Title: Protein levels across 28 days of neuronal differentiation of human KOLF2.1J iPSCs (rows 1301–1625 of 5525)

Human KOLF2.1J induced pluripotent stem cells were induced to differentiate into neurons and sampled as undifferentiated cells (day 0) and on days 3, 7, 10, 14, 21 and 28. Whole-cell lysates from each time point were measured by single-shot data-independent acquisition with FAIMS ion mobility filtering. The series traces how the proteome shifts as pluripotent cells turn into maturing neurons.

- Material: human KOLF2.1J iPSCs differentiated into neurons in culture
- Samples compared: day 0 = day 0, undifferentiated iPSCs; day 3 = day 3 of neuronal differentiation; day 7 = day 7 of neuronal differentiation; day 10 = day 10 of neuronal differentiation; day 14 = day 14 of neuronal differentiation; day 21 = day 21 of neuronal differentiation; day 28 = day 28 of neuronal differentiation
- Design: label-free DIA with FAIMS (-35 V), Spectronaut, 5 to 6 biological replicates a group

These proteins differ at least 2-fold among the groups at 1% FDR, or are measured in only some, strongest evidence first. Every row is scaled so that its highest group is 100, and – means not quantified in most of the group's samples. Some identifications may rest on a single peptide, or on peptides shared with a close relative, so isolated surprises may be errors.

gene_name	description	day 0	day 3	day 7	day 10	day 14	day 21	day 28
STX3	Syntaxin-3	100	36	–	–	9	7	–
USP32	Ubiquitin carboxyl-terminal hydrolase 32	56	25	43	66	76	86	100
GOLGA7B	Golgin subfamily A member 7B	–	14	49	65	58	82	100
PCDHB2	Protocadherin beta-2	14	27	73	65	88	100	88
SYBU	Syntabulin	–	–	11	42	73	100	88
GNAI2	Guanine nucleotide-binding protein G(i) subunit alpha-2	30	51	100	72	63	55	49
RBM7	RNA-binding protein 7	100	80	47	40	30	26	22
ARHGEF16	Rho guanine nucleotide exchange factor 16	100	14	8	–	–	–	–
BLMH	Bleomycin hydrolase	16	56	63	99	100	87	69
WRAP53	Telomerase Cajal body protein 1	100	44	19	19	18	13	15
TGFBR1	TGF-beta receptor type-1	19	82	100	64	60	63	53
SELENON	Selenoprotein N	60	100	83	44	37	41	29
PDCD4	Programmed cell death protein 4	17	100	17	14	6	8	8
ROR1	Inactive tyrosine-protein kinase transmembrane receptor ROR1	100	38	45	32	26	19	18
DNAJC9	DnaJ homolog subfamily C member 9	88	100	44	18	14	10	22
VDAC3	Non-selective voltage-gated ion channel VDAC3	24	41	75	70	80	97	100
MAP2K4	Dual specificity mitogen-activated protein kinase kinase 4	31	41	40	58	65	82	100
SPTBN4	Spectrin beta chain, non-erythrocytic 4	–	10	64	57	48	62	100
ORMDL3	ORM1-like protein 3	55	100	52	30	21	28	22
JUP	Junction plakoglobin	100	26	62	71	83	79	66
RANGAP1	Ran GTPase-activating protein 1	100	69	48	40	33	35	32
KATNB1	Katanin p80 WD40 repeat-containing subunit B1	29	42	48	77	89	98	100
NUP37	Nucleoporin Nup37	84	100	67	39	36	31	23
AGTRAP	Type-1 angiotensin II receptor-associated protein	100	40	20	12	14	12	14
HKDC1	Hexokinase HKDC1	19	18	51	68	86	98	100
PLXNA4	Plexin-A4	–	12	6	28	65	100	92
TBC1D15	TBC1 domain family member 15	100	76	47	43	37	35	32
RBM28	RNA-binding protein 28	99	100	57	30	26	26	26
CECR2	Chromatin remodeling regulator CECR2	97	100	78	36	20	19	–
TTYH3	Protein tweety homolog 3	28	22	39	61	72	89	100
SRPK1	SRSF protein kinase 1	100	62	29	25	23	29	32
EIF3I	Eukaryotic translation initiation factor 3 subunit I	100	70	45	45	29	33	32
NELFCD	Negative elongation factor C/D	96	100	35	38	33	24	16
PICALM	Phosphatidylinositol-binding clathrin assembly protein	24	32	36	55	68	74	100
LMF1	Lipase maturation factor 1	23	36	78	75	93	100	91
L1TD1	LINE-1 type transposase domain-containing protein 1	100	8	4	3	2	2	6
SUPT5H	Transcription elongation factor SPT5	87	100	53	36	29	23	32
SMC5	Structural maintenance of chromosomes protein 5	58	100	50	36	32	26	20
PDZRN3	E3 ubiquitin-protein ligase PDZRN3	3	6	24	16	7	64	100
PFKFB4	6-phosphofructo-2-kinase/fructose-2,6-bisphosphatase 4	21	100	19	33	33	48	38
KDM1A	Lysine-specific histone demethylase 1A	68	100	63	45	36	35	30
CNBP	CCHC-type zinc finger nucleic acid binding protein	100	84	47	48	35	30	29
POLR1A	DNA-directed RNA polymerase I subunit RPA1	100	65	45	32	29	28	22
SMAP1	Stromal membrane-associated protein 1	40	29	40	64	75	82	100
ARL6IP6	ADP-ribosylation factor-like protein 6-interacting protein 6	46	84	100	55	38	30	25
CDK7	Cyclin-dependent kinase 7	100	77	25	23	22	18	21
GREB1	Protein GREB1	12	54	100	77	67	54	31
PTPN9	Tyrosine-protein phosphatase non-receptor type 9	32	41	87	89	94	91	100
GLCCI1	Glucocorticoid-induced transcript 1 protein	31	21	68	82	100	96	92
SUFU	Suppressor of fused homolog	92	100	16	20	17	14	–
MAGI2	Membrane-associated guanylate kinase, WW and PDZ domain-containing protein 2	15	12	27	33	61	80	100
LETM1	Mitochondrial proton/calcium exchanger protein	29	29	52	54	67	86	100
PRR3	Proline-rich protein 3	4	100	62	32	17	27	34
SALL1	Sal-like protein 1	71	100	29	15	21	15	–
SH3BP1	SH3 domain-binding protein 1	100	57	12	10	–	–	–
GREB1L	GREB1-like protein	68	100	71	47	49	35	17
TMEM120B	Transmembrane protein 120B	12	47	100	71	52	53	30
LAMA1	Laminin subunit alpha-1	51	100	4	3	3	4	15
FDFT1	Squalene synthase	100	51	68	42	29	41	38
DDX42	ATP-dependent RNA helicase DDX42	100	87	56	48	39	31	32
EIF3E	Eukaryotic translation initiation factor 3 subunit E	100	77	46	43	38	35	29
KRT19	Keratin, type I cytoskeletal 19	100	27	11	7	6	7	25
L1RE1	LINE-1 retrotransposable element ORF1 protein	100	17	–	7	7	–	–
GNL2	Nucleolar GTP-binding protein 2	100	66	33	23	18	19	22
ST7	Suppression of tumorigenicity 7	20	55	100	99	89	87	79
SMARCD1	SWI/SNF-related matrix-associated actin-dependent regulator of chromatin subfamily D member 1	56	100	56	35	29	25	23
ELOA	Elongin-A	80	100	71	53	38	31	23
N4BP2	NEDD4-binding protein 2	100	57	18	23	32	43	44
MRE11	Double-strand break repair protein MRE11	65	100	71	54	46	36	26
POLD2	DNA polymerase delta subunit 2	100	74	15	15	15	19	14
SPTAN1	Spectrin alpha chain, non-erythrocytic 1	27	20	48	61	59	63	100
NAP1L5	Nucleosome assembly protein 1-like 5	15	24	49	81	80	100	77
TDP2	Tyrosyl-DNA phosphodiesterase 2	100	82	25	21	22	16	21
PTPN13	Tyrosine-protein phosphatase non-receptor type 13	100	28	58	55	34	17	22
MTMR7	Phosphatidylinositol-3-phosphate phosphatase MTMR7	15	22	50	74	88	100	82
RPLP0	Large ribosomal subunit protein uL10	100	63	29	23	20	19	22
ARHGAP27	Rho GTPase-activating protein 27	5	7	62	66	73	100	97
TBC1D2B	TBC1 domain family member 2B	27	100	33	20	24	23	18
SLC1A5	Neutral amino acid transporter B(0)	100	41	16	18	23	14	21
TTC27	Tetratricopeptide repeat protein 27	100	34	17	20	24	23	27
DNAJC7	DnaJ homolog subfamily C member 7	100	75	44	41	36	37	44
TSPAN7	Tetraspanin-7	–	–	16	42	70	100	99
MANEA	Glycoprotein endo-alpha-1,2-mannosidase	31	100	51	22	18	17	12
KIF3A	Kinesin-like protein KIF3A	18	16	44	64	80	96	100
PPIE	Peptidyl-prolyl cis-trans isomerase E	100	73	29	20	17	11	10
SRP9	Signal recognition particle 9 kDa protein	74	100	76	65	53	29	21
HSD17B8	(3R)-3-hydroxyacyl-CoA dehydrogenase	16	74	85	100	87	69	41
CDK5RAP1	Mitochondrial tRNA methylthiotransferase CDK5RAP1	100	67	39	31	22	21	31
DBNL	Drebrin-like protein	33	38	59	95	99	100	98
ATAD2B	ATPase family AAA domain-containing protein 2B	16	41	100	59	38	32	20
RRP1B	Ribosomal RNA processing protein 1 homolog B	93	100	73	43	34	31	28
RNF24	RING finger protein 24	–	12	40	63	72	63	100
KLC4	Kinesin light chain 4	29	30	56	84	97	94	100
KIRREL2	Kin of IRRE-like protein 2	–	49	100	71	46	34	14
HLA-C	HLA class I histocompatibility antigen, C alpha chain	100	15	11	7	12	13	9
TRMT13	tRNA:m(4)X modification enzyme TRM13 homolog	100	61	29	19	8	–	–
GPRIN3	G protein-regulated inducer of neurite outgrowth 3	–	39	100	75	59	47	52
PODXL2	Podocalyxin-like protein 2	18	13	29	59	76	100	71
DGKA	Diacylglycerol kinase alpha	22	100	78	63	54	62	57
ANO8	Anoctamin-8	–	22	76	85	93	100	78
ANKZF1	tRNA endonuclease ANKZF1	100	55	45	37	31	20	18
BRD4	Bromodomain-containing protein 4	100	80	50	36	30	28	29
RPF1	Ribosome production factor 1	100	100	53	24	25	25	16
CA2	Carbonic anhydrase 2	100	31	10	20	29	24	28
DNAAF5	Dynein axonemal assembly factor 5	100	55	17	17	17	18	18
SLC25A36	Solute carrier family 25 member 36	20	30	63	81	96	100	97
RBBP4	Histone-binding protein RBBP4	89	100	60	42	34	27	15
CPS1	Carbamoyl-phosphate synthase [ammonia], mitochondrial	24	98	100	99	93	81	68
GAB2	GRB2-associated-binding protein 2	11	22	58	93	90	91	100
TUBB3	Tubulin beta-3 chain	14	23	58	86	100	94	86
PKMYT1	Membrane-associated tyrosine- and threonine-specific cdc2-inhibitory kinase	100	53	–	–	4	–	–
CWC27	Spliceosome-associated protein CWC27 homolog	100	64	22	17	17	18	20
CNRIP1	CB1 cannabinoid receptor-interacting protein 1	–	15	18	28	40	57	100
KIAA1217	Sickle tail protein homolog	15	24	44	52	77	100	99
RAP1GAP2	Rap1 GTPase-activating protein 2	39	17	43	49	70	97	100
EML2	Echinoderm microtubule-associated protein-like 2	15	37	72	90	91	100	99
NT5C2	Cytosolic purine 5'-nucleotidase	26	28	51	82	100	94	95
TNK2	Activated CDC42 kinase 1	–	–	12	26	45	65	100
ATP6V1H	V-type proton ATPase subunit H	19	25	37	55	68	81	100
ERO1A	ERO1-like protein alpha	35	30	49	69	89	93	100
SYNE2	Nesprin-2	48	100	92	59	47	39	27
DTD1	D-aminoacyl-tRNA deacylase 1	20	27	38	67	79	64	100
CORO2A	Coronin-2A	27	19	35	38	60	74	100
DTX3	Probable E3 ubiquitin-protein ligase DTX3	17	12	45	84	98	100	100
TRAPPC9	Trafficking protein particle complex subunit 9	24	38	64	66	90	99	100
RAP2A	Ras-related protein Rap-2a	14	21	46	48	76	100	96
NDUFA10	NADH dehydrogenase [ubiquinone] 1 alpha subcomplex subunit 10, mitochondrial	36	33	92	82	81	87	100
MPRIP	Myosin phosphatase Rho-interacting protein	31	50	84	100	97	85	62
OGFRL1	Opioid growth factor receptor-like protein 1	15	45	88	100	70	52	47
SSRP1	FACT complex subunit SSRP1	92	100	59	39	34	31	29
LETMD1	LETM1 domain-containing protein 1	10	27	52	58	78	100	78
NSD1	Histone-lysine N-methyltransferase, H3 lysine-36 specific	100	69	35	22	19	23	19
DDX18	ATP-dependent RNA helicase DDX18	95	100	56	36	32	28	24
RAB36	Ras-related protein Rab-36	–	14	25	45	61	87	100
ZHX2	Zinc fingers and homeoboxes protein 2	100	55	18	9	–	–	–
ACTN3	Alpha-actinin-3	19	100	13	7	3	–	–
PTN	Pleiotrophin	12	–	–	–	38	80	100
AAMP	Angio-associated migratory cell protein	100	57	23	27	26	28	27
ANXA6	Annexin A6	54	100	31	22	17	17	22
TCAF1	TRPM8 channel-associated factor 1	24	70	91	100	93	94	90
EEF1D	Elongation factor 1-delta	25	69	96	87	88	89	100
SEC22B	Vesicle-trafficking protein SEC22b	34	53	97	97	99	94	100
NOTCH3	Neurogenic locus notch homolog protein 3	100	37	–	–	–	–	8
PCYT2	Ethanolamine-phosphate cytidylyltransferase	34	35	28	42	54	66	100
SAMD10	Sterile alpha motif domain-containing protein 10	16	–	–	35	58	95	100
TMEM214	Transmembrane protein 214	100	70	76	51	41	39	25
FAM241B	Protein FAM241B	8	11	26	42	100	94	92
BAIAP2	BAR/IMD domain-containing adapter protein 2	24	100	36	35	38	40	70
STAG1	Cohesin subunit SA-1	45	100	84	48	42	38	29
PPWD1	Peptidylprolyl isomerase domain and WD repeat-containing protein 1	94	100	48	44	34	26	22
MKLN1	Muskelin	100	67	29	27	16	21	19
DAPK1	Death-associated protein kinase 1	29	33	86	95	100	95	86
MVK	Mevalonate kinase	20	29	41	40	50	77	100
PUF60	Poly(U)-binding-splicing factor PUF60	100	92	64	57	45	38	35
FAM50A	Protein FAM50A	63	100	56	48	36	28	24
IFT140	Intraflagellar transport protein 140 homolog	5	13	25	45	60	87	100
CELF5	CUGBP Elav-like family member 5	–	15	35	59	84	100	93
TIGD2	Tigger transposable element-derived protein 2	31	92	100	59	38	27	22
TNC	Tenascin	10	10	100	71	57	63	48
MACROH2A1	Core histone macro-H2A.1	25	55	100	85	92	84	88
RPS19	Small ribosomal subunit protein eS19	100	64	35	31	27	22	27
HMGCR	3-hydroxy-3-methylglutaryl-coenzyme A reductase	100	71	74	37	23	36	97
TPPP3	Tubulin polymerization-promoting protein family member 3	8	18	30	41	61	93	100
NEK7	Serine/threonine-protein kinase Nek7	21	72	82	82	75	100	79
PRORP	Mitochondrial ribonuclease P catalytic subunit	100	47	32	26	21	25	22
FERRY3	Ferry endosomal RAB5 effector complex subunit 3	25	26	49	78	100	99	96
RNASEH2A	Ribonuclease H2 subunit A	100	89	21	20	18	18	8
MEX3C	RNA-binding E3 ubiquitin-protein ligase MEX3C	96	100	41	33	12	12	–
ETHE1	Persulfide dioxygenase ETHE1, mitochondrial	32	57	77	94	100	100	99
HMGA1	High mobility group protein HMG-I/HMG-Y	100	93	64	38	29	25	31
FOXO1	Forkhead box protein O1	100	3	–	–	–	–	–
RCE1	CAAX prenyl protease 2	100	79	60	38	35	32	24
ARG2	Arginase-2, mitochondrial	50	27	49	79	91	89	100
CHCHD6	MICOS complex subunit MIC25	15	19	41	68	72	95	100
IKBIP	Inhibitor of nuclear factor kappa-B kinase-interacting protein	51	100	53	28	25	23	15
MVD	Diphosphomevalonate decarboxylase	72	31	27	49	65	79	100
UBASH3B	Ubiquitin-associated and SH3 domain-containing protein B	6	7	10	43	81	100	92
TDG	G/T mismatch-specific thymine DNA glycosylase	26	65	100	73	55	57	50
EIF3D	Eukaryotic translation initiation factor 3 subunit D	100	85	47	40	34	30	28
RNF150	RING finger protein 150	9	11	10	56	87	88	100
ARFGEF3	Brefeldin A-inhibited guanine nucleotide-exchange protein 3	68	9	43	49	72	100	96
RCOR2	REST corepressor 2	49	100	60	38	30	25	17
AASDHPPT	L-aminoadipate-semialdehyde dehydrogenase-phosphopantetheinyl transferase	24	37	43	72	94	100	99
NHSL3	NHS-like protein 3	100	41	34	25	17	–	13
NUDT1	Oxidized purine nucleoside triphosphate hydrolase	100	79	31	31	28	22	17
MED4	Mediator of RNA polymerase II transcription subunit 4	83	100	53	44	32	28	15
PEBP1	Phosphatidylethanolamine-binding protein 1	22	17	27	36	77	92	100
RPS12	Small ribosomal subunit protein eS12	100	51	31	27	18	21	19
RDX	Radixin	100	96	73	62	47	33	43
HSPA1A/HSPA1B	Heat shock 70 kDa protein 1A	45	39	43	63	80	100	99
CDH2	Cadherin-2	15	67	100	74	71	64	64
ARMCX2	Armadillo repeat-containing X-linked protein 2	100	21	32	36	41	48	53
ANKRD50	Ankyrin repeat domain-containing protein 50	14	23	62	69	86	88	100
DGKE	Diacylglycerol kinase epsilon	11	24	42	47	80	85	100
HLA-A	HLA class I histocompatibility antigen, A alpha chain	100	52	25	18	19	20	24
NLE1	Notchless protein homolog 1	100	65	29	24	22	30	32
PFKFB3	6-phosphofructo-2-kinase/fructose-2,6-bisphosphatase 3	37	100	50	34	27	24	22
FLT1	Vascular endothelial growth factor receptor 1	100	22	42	19	16	16	18
KIFAP3	Kinesin-associated protein 3	13	24	22	32	38	78	100
FCHSD2	F-BAR and double SH3 domains protein 2	21	16	19	54	75	100	96
RAB4A	Ras-related protein Rab-4A	25	59	61	62	77	90	100
C1orf122	Uncharacterized protein C1orf122	100	41	21	28	25	22	14
GPRASP2	G-protein coupled receptor-associated sorting protein 2	54	24	49	95	100	94	98
ADNP2	Activity-dependent neuroprotector homeobox protein 2	100	86	38	11	6	52	–
RASGRP2	RAS guanyl-releasing protein 2	31	–	14	47	85	100	68
GABPA	GA-binding protein alpha chain	74	100	37	27	17	20	26
CGN	Cingulin	100	21	10	13	13	24	25
ANKFY1	Rabankyrin-5	34	47	63	80	89	94	100
HDGFL3	Hepatoma-derived growth factor-related protein 3	14	22	42	58	73	92	100
NIPBL	Nipped-B-like protein	58	100	90	47	31	31	20
HSDL1	Inactive hydroxysteroid dehydrogenase-like protein 1	22	30	100	73	88	89	80
CRABP1	Cellular retinoic acid-binding protein 1	19	33	50	82	100	61	48
FBXO41	F-box only protein 41	–	–	31	41	62	67	100
PALM3	Paralemmin-3	66	11	16	23	45	52	100
MED12	Mediator of RNA polymerase II transcription subunit 12	51	100	67	45	42	37	27
PHF6	PHD finger protein 6	57	100	73	47	35	36	33
CCDC86	Coiled-coil domain-containing protein 86	100	45	16	5	–	–	–
PTPRN	Receptor-type tyrosine-protein phosphatase-like N	–	–	–	20	29	51	100
ZNF462	Zinc finger protein 462	95	100	69	37	34	35	26
NTNG2	Netrin-G2	–	–	10	28	45	76	100
MED16	Mediator of RNA polymerase II transcription subunit 16	73	100	60	47	40	36	33
SMPD3	Sphingomyelin phosphodiesterase 3	–	11	96	62	94	100	100
USP35	Ubiquitin carboxyl-terminal hydrolase 35	14	28	59	86	98	100	70
RAB7A	Ras-related protein Rab-7a	38	42	72	79	89	91	100
SORCS1	VPS10 domain-containing receptor SorCS1	–	15	–	23	76	97	100
TARS1	Threonine--tRNA ligase 1, cytoplasmic	100	41	42	46	44	36	46
AK3	GTP:AMP phosphotransferase AK3, mitochondrial	29	61	77	94	100	96	88
RRS1	Ribosome biogenesis regulatory protein homolog	100	74	55	30	25	21	27
PAF1	RNA polymerase II-associated factor 1 homolog	97	100	68	47	33	30	28
ANP32E	Acidic leucine-rich nuclear phosphoprotein 32 family member E	87	100	36	29	21	20	16
MAP7D3	MAP7 domain-containing protein 3	100	94	23	15	8	4	–
RABGAP1L	Rab GTPase-activating protein 1-like	41	25	34	72	67	84	100
CELSR2	Cadherin EGF LAG seven-pass G-type receptor 2	19	100	93	47	40	40	28
CHGA	Chromogranin-A	67	12	60	100	89	70	36
MARK3	MAP/microtubule affinity-regulating kinase 3	30	41	64	74	83	92	100
NDUFV1	NADH dehydrogenase [ubiquinone] flavoprotein 1, mitochondrial	36	41	95	87	89	94	100
ASF1A	Histone chaperone ASF1A	98	100	46	39	34	28	21
DNM1L	Dynamin-1-like protein	35	30	49	80	92	100	97
DHX8	ATP-dependent RNA helicase DHX8	78	100	53	41	33	33	25
IRF3	Interferon regulatory factor 3	100	42	27	28	26	19	16
PPOX	Protoporphyrinogen oxidase	26	32	72	80	84	96	100
DNMBP	Dynamin-binding protein	34	100	28	21	23	18	21
ACTN1	Alpha-actinin-1	100	73	50	53	53	38	33
MEAK7	MTOR-associated protein MEAK7	22	25	42	50	53	67	100
VPS35	Vacuolar protein sorting-associated protein 35	34	27	48	69	68	83	100
FXR1	RNA-binding protein FXR1	100	87	50	42	34	33	31
SELENOI	Ethanolaminephosphotransferase 1	48	40	57	22	58	75	100
WDR33	pre-mRNA 3' end processing protein WDR33	100	81	64	47	34	27	26
SBNO1	Protein strawberry notch homolog 1	100	58	22	17	15	15	16
SIAE	Sialate O-acetylesterase	8	31	27	29	49	67	100
MDH1	Malate dehydrogenase, cytoplasmic	40	36	37	53	64	80	100
ALDH18A1	Delta-1-pyrroline-5-carboxylate synthase	100	82	72	60	49	47	38
DCTN6	Dynactin subunit 6	18	26	45	59	100	95	62
BRD8	Bromodomain-containing protein 8	81	100	40	35	38	27	13
PNMA3	Paraneoplastic antigen Ma3	100	–	12	26	40	81	76
CUL4A	Cullin-4A	100	64	36	42	32	29	26
EXOSC9	Exosome complex component RRP45	89	100	65	50	33	26	29
LRRC1	Leucine-rich repeat-containing protein 1	100	59	–	–	9	–	–
ECI2	Enoyl-CoA delta isomerase 2	100	58	45	39	30	32	30
WDR3	WD repeat-containing protein 3	100	87	37	20	14	19	–
RABEP1	Rab GTPase-binding effector protein 1	15	27	55	87	88	100	89
CAP2	Adenylyl cyclase-associated protein 2	22	19	40	74	91	100	95
ANKHD1	Ankyrin repeat and KH domain-containing protein 1	100	85	50	41	31	31	34
GCN1	Stalled ribosome sensor GCN1	100	73	44	43	37	37	29
EIF2D	Eukaryotic translation initiation factor 2D	100	47	10	9	–	–	–
GIT1	GIT ArfGAP 1	39	33	36	52	67	84	100
SMARCA5	SWI/SNF-related matrix-associated actin-dependent regulator of chromatin subfamily A member 5	86	100	90	57	45	37	27
SEZ6L	Seizure 6-like protein	–	12	68	47	52	100	62
MTHFD1L	Monofunctional C1-tetrahydrofolate synthase, mitochondrial	100	47	30	33	36	33	35
SERBP1	SERPINE1 mRNA-binding protein 1	100	56	30	33	26	24	25
WNK3	Serine/threonine-protein kinase WNK3	72	27	41	65	75	88	100
SYNGAP1	Ras/Rap GTPase-activating protein SynGAP	20	36	68	73	80	100	97
PCYOX1L	Prenylcysteine oxidase 1-like	14	39	100	66	76	95	85
CSE1L	Exportin-2	100	78	37	35	33	31	32
MYSM1	Deubiquitinase MYSM1	100	33	–	13	9	12	–
ECPAS	Proteasome adapter and scaffold protein ECM29	100	57	30	28	33	44	54
MTCL2	Microtubule cross-linking factor 2	24	100	61	63	59	59	44
KIN	DNA/RNA-binding protein KIN17	100	79	32	19	16	16	25
ZW10	Centromere/kinetochore protein zw10 homolog	100	94	53	33	32	38	37
PREPL	Prolyl endopeptidase-like	32	32	30	51	65	72	100
CKMT1A	Creatine kinase U-type, mitochondrial	29	38	64	72	75	85	100
RPAP2	Putative RNA polymerase II subunit B1 CTD phosphatase RPAP2	100	46	24	23	–	11	12
EIF3H	Eukaryotic translation initiation factor 3 subunit H	100	75	54	52	45	39	37
RSL1D1	Ribosomal L1 domain-containing protein 1	100	82	48	29	28	30	29
POLR2C	DNA-directed RNA polymerase II subunit RPB3	78	100	52	41	34	32	15
PDLIM1	PDZ and LIM domain protein 1	100	36	9	7	–	14	18
RAB3B	Ras-related protein Rab-3B	54	20	23	28	48	65	100
FSCN1	Fascin	29	44	79	98	100	90	81
HARS2	Histidine--tRNA ligase, mitochondrial	29	56	88	100	92	80	68
ASIC1	Acid-sensing ion channel 1	–	38	100	65	72	83	74
CMTR1	Cap-specific mRNA (nucleoside-2'-O-)-methyltransferase 1	46	100	44	36	35	32	29
APOOL	MICOS complex subunit MIC27	21	34	62	50	79	89	100
PRKAB2	5'-AMP-activated protein kinase subunit beta-2	28	17	40	68	79	98	100
ATP6V1G2	V-type proton ATPase subunit G 2	24	12	26	38	52	88	100
RPS3	Small ribosomal subunit protein uS3	100	65	48	39	33	35	35
ARMCX3	Armadillo repeat-containing X-linked protein 3	29	45	82	79	81	89	100
CLSTN1	Calsyntenin-1	6	8	100	40	19	65	82
ERLIN1	Erlin-1	72	100	53	34	33	33	29
COX17	Cytochrome c oxidase copper chaperone	25	41	74	86	97	97	100
PPP3CA	Protein phosphatase 3 catalytic subunit alpha	54	24	28	55	74	82	100
MTREX	Exosome RNA helicase MTR4	100	78	45	30	27	25	24
CNP	2',3'-cyclic-nucleotide 3'-phosphodiesterase	36	36	45	56	68	82	100
LCOR	Ligand-dependent corepressor	12	29	100	88	64	58	37
NIPSNAP3B	Protein NipSnap homolog 3B	8	47	42	36	36	44	100
POLR3A	DNA-directed RNA polymerase III subunit RPC1	100	92	52	46	43	40	32
GTF2E2	Transcription initiation factor IIE subunit beta	100	60	21	20	18	19	16
RPS3A	Small ribosomal subunit protein eS1	100	64	46	36	32	34	36
LENG8	Leukocyte receptor cluster member 8	69	100	65	50	41	39	27
PDZD11	PDZ domain-containing protein 11	39	8	44	80	100	64	41
DCAF1	DDB1- and CUL4-associated factor 1	94	100	55	43	34	26	25
DYRK1A	Dual specificity tyrosine-phosphorylation-regulated kinase 1A	31	47	77	88	100	95	81
ARNT	Aryl hydrocarbon receptor nuclear translocator	100	97	45	28	18	–	–
LEMD3	Inner nuclear membrane protein Man1	100	60	41	29	28	31	30
DAB2IP	Disabled homolog 2-interacting protein	38	41	36	56	71	90	100
NOL10	Nucleolar protein 10	100	82	42	26	28	27	19
SLC16A1	Monocarboxylate transporter 1	100	47	56	35	32	25	20
MLLT3	Protein AF-9	16	74	100	61	53	59	46
MVB12B	Multivesicular body subunit 12B	–	10	41	76	70	100	67
NGDN	Neuroguidin	100	65	48	23	15	16	21
CCDC92	Coiled-coil domain-containing protein 92	–	11	48	70	83	100	59
FLOT1	Flotillin-1	31	62	100	76	83	79	81
DROSHA	Ribonuclease 3	77	100	76	40	34	38	24
CHPT1	Cholinephosphotransferase 1	100	84	26	11	13	–	–
OBSL1	Obscurin-like protein 1	8	4	2	27	35	63	100
ST6GAL1	Beta-galactoside alpha-2,6-sialyltransferase 1	–	11	60	67	–	91	100